Secreted proteins of Vibrio coralliilyticus OCN014 wild type compared with T6SS1 (hcp1) and T6SS2 (tssM2) deletion mutants

Type VI secretion systems are contractile machines that Gram-negative bacteria use to deliver toxins into other cells. In Vibrio coralliilyticus, T6SS1 acts against bacteria and T6SS2 against eukaryotes. Culture supernatants of wild-type strain OCN014 were compared with those of an hcp1 deletion, which lacks T6SS1 activity, and a tssM2 deletion, which lacks T6SS2 activity. This reveals which secreted proteins depend on each system.

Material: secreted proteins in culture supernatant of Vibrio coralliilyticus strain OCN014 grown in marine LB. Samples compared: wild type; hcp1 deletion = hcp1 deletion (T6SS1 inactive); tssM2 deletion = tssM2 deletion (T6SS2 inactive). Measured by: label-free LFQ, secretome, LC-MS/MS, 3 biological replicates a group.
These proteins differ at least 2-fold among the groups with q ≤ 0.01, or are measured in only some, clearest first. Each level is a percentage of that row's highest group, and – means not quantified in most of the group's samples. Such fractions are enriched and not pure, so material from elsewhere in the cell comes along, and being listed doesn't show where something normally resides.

- WP_006961152.1 – Hcp family type VI secretion system effector; wild type = 100, hcp1 deletion = <1, tssM2 deletion = 92
- WP_235284669.1 – hypothetical protein; wild type = 88, hcp1 deletion = <1, tssM2 deletion = 100
- WP_040121707.1 – hypothetical protein; wild type = 88, hcp1 deletion = 1, tssM2 deletion = 100
- WP_006960006.1 – YopT-type cysteine protease domain-containing protein; wild type = 71, hcp1 deletion = 100, tssM2 deletion = 1
- WP_040121705.1 – OmpA family protein; wild type = 89, hcp1 deletion = <1, tssM2 deletion = 100
- WP_040121922.1 – ABC transporter substrate-binding protein; wild type = 82, hcp1 deletion = 100, tssM2 deletion = 1
- WP_006962090.1 – type VI secretion system tube protein Hcp; wild type = 84, hcp1 deletion = 100, tssM2 deletion = 3
- WP_040121702.1 – type VI secretion system tip protein VgrG; wild type = 83, hcp1 deletion = 4, tssM2 deletion = 100
- WP_038511497.1 – hypothetical protein; wild type = 100, hcp1 deletion = 1, tssM2 deletion = 98
- WP_006957348.1 – hypothetical protein; wild type = 71, hcp1 deletion = 100, tssM2 deletion = 6
- WP_040122119.1 – hypothetical protein; wild type = 85, hcp1 deletion = 9, tssM2 deletion = 100
- WP_038511668.1 – type VI secretion system tip protein TssI/VgrG; wild type = 75, hcp1 deletion = 100, tssM2 deletion = 9
- WP_040122118.1 – DUF4150 domain-containing protein; wild type = 90, hcp1 deletion = 2, tssM2 deletion = 100
- UPI0005127E80; wild type = 90, hcp1 deletion = 11, tssM2 deletion = 100
- WP_235284657.1 – hypothetical protein; wild type = 78, hcp1 deletion = 11, tssM2 deletion = 100
- WP_038510863.1 – acetylneuraminate cytidylyltransferase; wild type = 88, hcp1 deletion = 100, tssM2 deletion = 10
- WP_038511522.1 – major capsid protein P2; wild type = 30, hcp1 deletion = 100, tssM2 deletion = 25
- WP_040121217.1 – ABC transporter substrate-binding protein; wild type = 69, hcp1 deletion = 100, tssM2 deletion = 19
- WP_021457154.1 – hypothetical protein; wild type = 81, hcp1 deletion = 100, tssM2 deletion = 23
- WP_038511512.1 – hypothetical protein; wild type = 31, hcp1 deletion = 100, tssM2 deletion = 28
- WP_235284670.1 – structural protein; wild type = 42, hcp1 deletion = 100, tssM2 deletion = –
- WP_019275648.1 – homogentisate 1,2-dioxygenase; wild type = 96, hcp1 deletion = 100, tssM2 deletion = 48
- WP_040121703.1 – type VI secretion system ATPase TssH; wild type = 73, hcp1 deletion = 50, tssM2 deletion = 100

The T6SS1 Hcp, a VgrG tip protein, an OmpA-family protein, a DUF4150 protein and several hypothetical proteins are nearly undetectable when hcp1 is deleted. The T6SS2 Hcp, a second VgrG and a YopT-type cysteine protease fall sharply in the tssM2 mutant. A phage major capsid protein and other hypothetical proteins are highest in the hcp1 mutant; this may reflect prophage activity in that strain rather than loss of T6SS1.